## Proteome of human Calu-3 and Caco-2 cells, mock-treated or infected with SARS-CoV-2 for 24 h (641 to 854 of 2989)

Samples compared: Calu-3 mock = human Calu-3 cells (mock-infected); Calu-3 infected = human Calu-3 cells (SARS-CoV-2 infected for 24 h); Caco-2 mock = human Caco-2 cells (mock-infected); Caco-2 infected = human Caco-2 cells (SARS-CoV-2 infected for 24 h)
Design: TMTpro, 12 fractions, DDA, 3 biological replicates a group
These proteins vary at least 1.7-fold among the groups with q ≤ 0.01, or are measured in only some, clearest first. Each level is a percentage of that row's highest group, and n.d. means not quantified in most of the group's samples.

gene	accession	protein	Calu-3 mock	Calu-3 infected	Caco-2 mock	Caco-2 infected
SEC62	Q99442	Translocation protein SEC62	100	61	38	37
RUSF1	Q96GQ5	RUS family member 1	100	81	38	38
FDFT1	P37268	Squalene synthase	100	65	36	36
GALNS	P34059	N-acetylgalactosamine-6-sulfatase	100	70	36	36
OMA1	Q96E52	Metalloendopeptidase OMA1, mitochondrial	100	70	32	33
PVR	P15151	Poliovirus receptor	100	77	38	37
CLIC4	Q9Y696	Chloride intracellular channel protein 4	38	45	100	95
SLC27A1	Q6PCB7	Long-chain fatty acid transport protein 1	100	87	35	36
LCP1	P13796	Plastin-2	37	56	97	100
IFIT2	P09913	Interferon-induced protein with tetratricopeptide repeats 2	42	50	30	100
FZD7	O75084	Frizzled-7	38	28	71	100
TIGAR	Q9NQ88	Fructose-2,6-bisphosphatase TIGAR	36	53	100	99
ACADS	P16219	Short-chain specific acyl-CoA dehydrogenase, mitochondrial	100	88	38	37
CMBL	Q96DG6	Carboxymethylenebutenolidase homolog	37	72	95	100
PRKCA	P17252	Protein kinase C alpha type	100	97	39	39
GRB2	P62993	Growth factor receptor-bound protein 2	38	51	100	95
PAK2	Q13177	Serine/threonine-protein kinase PAK 2	37	59	100	97
ETFA	P13804	Electron transfer flavoprotein subunit alpha, mitochondrial	100	77	38	41
STK24	Q9Y6E0	Serine/threonine-protein kinase 24	38	50	100	95
TPP2	P29144	Tripeptidyl-peptidase 2	38	50	100	98
PIGN	O95427	GPI ethanolamine phosphate transferase 1	100	72	33	33
RETSAT	Q6NUM9	All-trans-retinol 13,14-reductase	100	67	37	38
TMEM63A	O94886	Mechanosensitive cation channel TMEM63A	100	69	35	39
ICMT	O60725	Protein-S-isoprenylcysteine O-methyltransferase	100	78	37	40
VKORC1	Q9BQB6	Vitamin K epoxide reductase complex subunit 1	100	69	30	34
CALU	O43852	Calumenin	100	78	35	37
RAB27A	P51159	Ras-related protein Rab-27A	100	84	37	39
DECR1	Q16698	2,4-dienoyl-CoA reductase [(3E)-enoyl-CoA-producing], mitochondrial	100	86	37	39
HPF1	Q9NWY4	Histone PARylation factor 1	35	59	100	96
TMED9	Q9BVK6	Transmembrane emp24 domain-containing protein 9	100	78	40	38
GALNT6	Q8NCL4	Polypeptide N-acetylgalactosaminyltransferase 6	51	38	97	100
MSMO1	Q15800	Methylsterol monooxygenase 1	100	44	36	37
GFPT1	Q06210	Glutamine--fructose-6-phosphate aminotransferase [isomerizing] 1	37	73	100	96
NDRG3	Q9UGV2	Protein NDRG3	38	52	100	99
EFHD1	Q9BUP0	EF-hand domain-containing protein D1	35	43	100	82
SNX2	O60749	Sorting nexin-2	38	50	100	100
ESYT1	Q9BSJ8	Extended synaptotagmin-1	100	80	38	41
ISYNA1	Q9NPH2	Inositol-3-phosphate synthase 1	41	100	38	36
TRIM59	Q8IWR1	Tripartite motif-containing protein 59	100	90	38	34
NEFL	P07196	Neurofilament light polypeptide	100	52	28	29
SARS1	P49591	Serine--tRNA ligase, cytoplasmic	37	58	100	92
SEC23IP	Q9Y6Y8	SEC23-interacting protein	38	53	100	98
PAAF1	Q9BRP4	Proteasomal ATPase-associated factor 1	38	49	100	93
HDDC2	Q7Z4H3	5'-deoxynucleotidase HDDC2	32	38	89	100
NAALAD2	Q9Y3Q0	N-acetylated-alpha-linked acidic dipeptidase 2	38	40	97	100
DRG2	P55039	Developmentally-regulated GTP-binding protein 2	38	58	100	91
FABP3	P05413	Fatty acid-binding protein, heart	22	28	100	74
SNX13	Q9Y5W8	Sorting nexin-13	100	82	36	33
TMX1	Q9H3N1	Thioredoxin-related transmembrane protein 1	100	78	38	42
CFAP298	P57076	Cilia- and flagella-associated protein 298	36	60	100	88
ADK	P55263	Adenosine kinase	36	71	100	92
TMEM43	Q9BTV4	Transmembrane protein 43	100	81	38	40
KPNA3	O00505	Importin subunit alpha-4	38	49	100	91
MCU	Q8NE86	Calcium uniporter protein, mitochondrial	100	85	38	40
PPP6C	O00743	Serine/threonine-protein phosphatase 6 catalytic subunit	38	57	100	100
PLBD2	Q8NHP8	Putative phospholipase B-like 2	100	65	38	39
AP1S1	P61966	AP-1 complex subunit sigma-1A	38	51	98	100
SMIM12	Q96EX1	Small integral membrane protein 12	100	30	34	31
PLEKHG4	Q58EX7	Puratrophin-1	30	31	89	100
FAM118A	Q9NWS6	Protein FAM118A	33	44	96	100
PTPRJ	Q12913	Receptor-type tyrosine-protein phosphatase eta	100	82	38	38
HK1	P19367	Hexokinase-1	100	82	39	39
FBLN1	P23142	Fibulin-1	37	35	100	98
OAT	P04181	Ornithine aminotransferase, mitochondrial	49	38	100	90
CHEK1	O14757	Serine/threonine-protein kinase Chk1	39	45	100	98
PLCH1	Q4KWH8	1-phosphatidylinositol 4,5-bisphosphate phosphodiesterase eta-1	100	73	37	35
TMEM63B	Q5T3F8	Mechanosensitive cation channel TMEM63B	100	85	36	36
YAP1	P46937	Transcriptional coactivator YAP1	37	40	100	93
TGOLN2	O43493	Trans-Golgi network integral membrane protein 2	80	36	97	100
FN3K	Q9H479	Fructosamine-3-kinase	39	50	100	97
EDF1	O60869	Endothelial differentiation-related factor 1	36	49	100	91
PRUNE1	Q86TP1	Exopolyphosphatase PRUNE1	37	57	100	90
COPB2	P35606	Coatomer subunit beta'	39	55	100	100
NCK2	O43639	Cytoplasmic protein NCK2	38	66	100	89
MLLT6	P55198	Protein AF-17	100	79	36	36
GALK1	P51570	Galactokinase	38	54	97	100
ASS1	P00966	Argininosuccinate synthase	37	42	100	89
UCHL3	P15374	Ubiquitin carboxyl-terminal hydrolase isozyme L3	38	49	100	97
TOMM34	Q15785	Mitochondrial import receptor subunit TOM34	37	60	100	93
TBC1D12	O60347	TBC1 domain family member 12	35	46	91	100
WDR1	O75083	WD repeat-containing protein 1	38	71	100	99
PML	P29590	Protein PML	100	88	35	51
GFM1	Q96RP9	Elongation factor G, mitochondrial	100	71	39	40
CRELD2	Q6UXH1	Protein disulfide isomerase CRELD2	100	77	39	39
RBMXL1	Q96E39	RNA binding motif protein, X-linked-like-1	100	83	37	43
PCDH1	Q08174	Protocadherin-1	100	66	35	35
COL2A1	P02458	Collagen alpha-1(II) chain	37	41	100	100
DHRS4	Q9BTZ2	Dehydrogenase/reductase SDR family member 4	100	78	37	41
CHMP5	Q9NZZ3	Charged multivesicular body protein 5	34	48	90	100
ACO1	P21399	Cytoplasmic aconitate hydratase	39	59	100	93
NPNT	Q6UXI9	Nephronectin	100	56	37	36
OAS3	Q9Y6K5	2'-5'-oligoadenylate synthase 3	37	54	64	100
NRCAM	Q92823	Neuronal cell adhesion molecule	40	42	97	100
PCYT1B	Q9Y5K3	Choline-phosphate cytidylyltransferase B	31	34	100	80
GOLIM4	O00461	Golgi integral membrane protein 4	100	56	39	41
FOSL1	P15407	Fos-related antigen 1	100	60	30	31
ERO1A	Q96HE7	ERO1-like protein alpha	100	81	39	40
DNAJC17	Q9NVM6	DnaJ homolog subfamily C member 17	37	48	100	96
PDCD4	Q53EL6	Programmed cell death protein 4	39	38	100	83
ENO1	P06733	Alpha-enolase	33	84	100	94
XPNPEP1	Q9NQW7	Xaa-Pro aminopeptidase 1	39	63	100	97
PCBD1	P61457	Pterin-4-alpha-carbinolamine dehydratase	37	66	100	92
MECR	Q9BV79	Enoyl-[acyl-carrier-protein] reductase, mitochondrial	100	83	39	37
SEMA3C	Q99985	Semaphorin-3C	100	43	35	32
ATE1	O95260	Arginyl-tRNA--protein transferase 1	40	42	99	100
XAGE2	Q96GT9	X antigen family member 2	26	24	88	100
FASN	P49327	Fatty acid synthase	37	80	100	100
AGPAT1	Q99943	1-acyl-sn-glycerol-3-phosphate acyltransferase alpha	100	77	37	41
BZW1	Q7L1Q6	eIF5-mimic protein 2	35	66	99	100
SH3BP5	O60239	SH3 domain-binding protein 5	100	82	24	23
ARHGDIA	P52565	Rho GDP-dissociation inhibitor 1	36	81	100	96
NDUFA6	P56556	NADH dehydrogenase [ubiquinone] 1 alpha subcomplex subunit 6	100	56	41	39
HIKESHI	Q53FT3	Protein Hikeshi	38	54	100	95
ACTL8	Q9H568	Actin-like protein 8	34	30	96	100
PGD	P52209	6-phosphogluconate dehydrogenase, decarboxylating	37	94	100	100
LEMD3	Q9Y2U8	Inner nuclear membrane protein Man1	100	78	41	40
LAMP2	P13473	Lysosome-associated membrane glycoprotein 2	100	58	39	38
LAD1	O00515	Ladinin-1	100	83	40	43
CORO1A	P31146	Coronin-1A	63	100	33	30
GAB2	Q9UQC2	GRB2-associated-binding protein 2	39	38	100	88
MMP15	P51511	Matrix metalloproteinase-15	100	61	36	33
PFKFB3	Q16875	6-phosphofructo-2-kinase/fructose-2,6-bisphosphatase 3	89	100	35	36
PPP1R16A	Q96I34	Protein phosphatase 1 regulatory subunit 16A	95	100	37	36
GLOD4	Q9HC38	Glyoxalase domain-containing protein 4	39	71	100	97
STRAP	Q9Y3F4	Serine-threonine kinase receptor-associated protein	35	65	100	95
SP6	Q3SY56	Transcription factor Sp6	37	35	100	81
SEMA5A	Q13591	Semaphorin-5A	43	29	100	91
ANKLE2	Q86XL3	Ankyrin repeat and LEM domain-containing protein 2	100	81	39	43
BRMS1	Q9HCU9	Breast cancer metastasis-suppressor 1	39	34	100	77
CRYZ	Q08257	Quinone oxidoreductase	85	100	44	40
RHOF	Q9HBH0	Rho-related GTP-binding protein RhoF	100	73	37	37
TAPT1	Q6NXT6	Transmembrane anterior posterior transformation protein 1 homolog	100	69	28	31
USP18	Q9UMW8	Ubl carboxyl-terminal hydrolase 18	35	59	53	100
DTNBP1	Q96EV8	Dysbindin	33	50	100	97
SDF2L1	Q9HCN8	Stromal cell-derived factor 2-like protein 1	100	77	40	41
PDAP1	Q13442	28 kDa heat- and acid-stable phosphoprotein	31	52	96	100
ATP6AP1	Q15904	V-type proton ATPase subunit S1	100	58	40	40
ETV6	P41212	Transcription factor ETV6	100	87	33	36
ABCC11	Q96J66	ATP-binding cassette sub-family C member 11	37	29	94	100
H2AZ2	Q71UI9	Histone H2A.V	100	71	41	40
DENND10	Q8TCE6	DENN domain-containing protein 10	38	57	99	100
REXO2	Q9Y3B8	Oligoribonuclease, mitochondrial	39	46	100	93
DYNLRB1	Q9NP97	Dynein light chain roadblock-type 1	35	61	100	83
NAMPT	P43490	Nicotinamide phosphoribosyltransferase	40	100	34	37
FBXL20	Q96IG2	F-box/LRR-repeat protein 20	100	81	32	35
PTGR3	Q8N4Q0	Prostaglandin reductase 3	100	85	34	37
CHURC1	Q8WUH1	Protein Churchill	34	36	100	83
TRIM71	Q2Q1W2	E3 ubiquitin-protein ligase TRIM71	41	42	95	100
EIF4B	P23588	Eukaryotic translation initiation factor 4B	36	58	97	100
TMC5	Q6UXY8	Transmembrane channel-like protein 5	100	82	30	32
RPRD1A	Q96P16	Regulation of nuclear pre-mRNA domain-containing protein 1A	93	100	43	41
YWHAZ	P63104	14-3-3 protein zeta/delta	38	90	100	94
FBXO30	Q8TB52	F-box only protein 30	33	40	85	100
PAIP1	Q9H074	Polyadenylate-binding protein-interacting protein 1	36	57	92	100
LRPAP1	P30533	Alpha-2-macroglobulin receptor-associated protein	54	39	95	100
RAC3	P60763	Ras-related C3 botulinum toxin substrate 3	41	36	100	98
MCCC1	Q96RQ3	Methylcrotonoyl-CoA carboxylase subunit alpha, mitochondrial	100	86	42	41
MTFP1	Q9UDX5	Mitochondrial fission process protein 1	100	72	33	34
DTD1	Q8TEA8	D-aminoacyl-tRNA deacylase 1	35	39	94	100
NAP1L4	Q99733	Nucleosome assembly protein 1-like 4	40	60	98	100
KIF13B	Q9NQT8	Kinesin-like protein KIF13B	68	100	40	41
UGT8	Q16880	2-hydroxyacylsphingosine 1-beta-galactosyltransferase	100	69	40	40
SP140L	Q9H930	Nuclear body protein SP140-like protein	100	61	28	32
VDAC3	Q9Y277	Non-selective voltage-gated ion channel VDAC3	100	75	38	40
GOT1	P17174	Aspartate aminotransferase, cytoplasmic	40	62	100	97
DDX19B	Q9UMR2	ATP-dependent RNA helicase DDX19B	31	57	99	100
APRT	P07741	Adenine phosphoribosyltransferase	39	81	100	94
ADPGK	Q9BRR6	ADP-dependent glucokinase	100	88	41	42
CLUH	O75153	Clustered mitochondria protein homolog	40	60	99	100
CCS	O14618	Copper chaperone for superoxide dismutase	34	55	98	100
UBXN1	Q04323	UBX domain-containing protein 1	40	49	98	100
PDIA6	Q15084	Protein disulfide-isomerase A6	100	77	38	39
SERPINB1	P30740	Leukocyte elastase inhibitor	40	67	97	100
FKBP4	Q02790	Peptidyl-prolyl cis-trans isomerase FKBP4	38	64	100	93
APEH	P13798	Acylamino-acid-releasing enzyme	39	83	100	98
DDX19A	Q9NUU7	ATP-dependent RNA helicase DDX19A	38	59	100	95
PPIB	P23284	Peptidyl-prolyl cis-trans isomerase B	100	78	39	40
TPK1	Q9H3S4	Thiamine pyrophosphokinase 1	39	40	98	100
MICB	Q29980	MHC class I polypeptide-related sequence B	100	67	38	41
GALNT12	Q8IXK2	Polypeptide N-acetylgalactosaminyltransferase 12	100	85	33	33
AARS2	Q5JTZ9	Alanine--tRNA ligase, mitochondrial	100	80	40	42
UQCRC2	P22695	Cytochrome b-c1 complex subunit 2, mitochondrial	100	78	39	42
LIPA	P38571	Lysosomal acid lipase/cholesteryl ester hydrolase	100	69	41	39
TBC1D13	Q9NVG8	TBC1 domain family member 13	40	53	100	95
HLA-C	P10321	HLA class I histocompatibility antigen, C alpha chain	100	42	39	44
FAM32A	Q9Y421	Protein FAM32A	47	35	100	94
SORBS3	O60504	Vinexin	40	57	100	99
PLIN2	Q99541	Perilipin-2	40	42	91	100
SPON1	Q9HCB6	Spondin-1	40	39	96	100
NEMP1	O14524	Nuclear envelope integral membrane protein 1	100	74	41	40
SBDS	Q9Y3A5	Ribosome maturation protein SBDS	40	63	100	95
ETFB	P38117	Electron transfer flavoprotein subunit beta	100	80	40	40
PHLDA2	Q53GA4	Pleckstrin homology-like domain family A member 2	100	86	41	37
SLC39A11	Q8N1S5	Zinc transporter ZIP11	100	89	37	37
SRM	P19623	Spermidine synthase	40	64	96	100
DYNLL2	Q96FJ2	Dynein light chain 2, cytoplasmic	37	41	100	95
ABCC3	O15438	ATP-binding cassette sub-family C member 3	100	83	37	35
TUBB4A	P04350	Tubulin beta-4A chain	25	51	100	61
CEMIP2	Q9UHN6	Cell surface hyaluronidase CEMIP2	100	84	41	42
SEC31A	O94979	Protein transport protein Sec31A	40	60	99	100
SPC24	Q8NBT2	Kinetochore protein Spc24	32	54	100	80
DLGAP4	Q9Y2H0	Disks large-associated protein 4	41	53	96	100
LGALS3	P17931	Galectin-3	47	100	41	40
CBX5	P45973	Chromobox protein homolog 5	100	80	42	41
FBXO2	Q9UK22	F-box only protein 2	29	30	95	100
CA2	P00918	Carbonic anhydrase 2	37	100	45	44
MYL9	P24844	Myosin regulatory light polypeptide 9	38	44	100	100
SLC25A5	P05141	ADP/ATP translocase 2	100	80	41	39
ARAP1	Q96P48	Arf-GAP with Rho-GAP domain, ANK repeat and PH domain-containing protein 1	41	52	99	100
LDHA	P00338	L-lactate dehydrogenase A chain	34	100	80	74
OAS2	P29728	2'-5'-oligoadenylate synthase 2	47	100	33	99
ZFP36L1	Q07352	mRNA decay activator protein ZFP36L1	100	29	94	66
PCNP	Q8WW12	PEST proteolytic signal-containing nuclear protein	40	59	100	94
SARAF	Q96BY9	Store-operated calcium entry-associated regulatory factor	100	37	52	50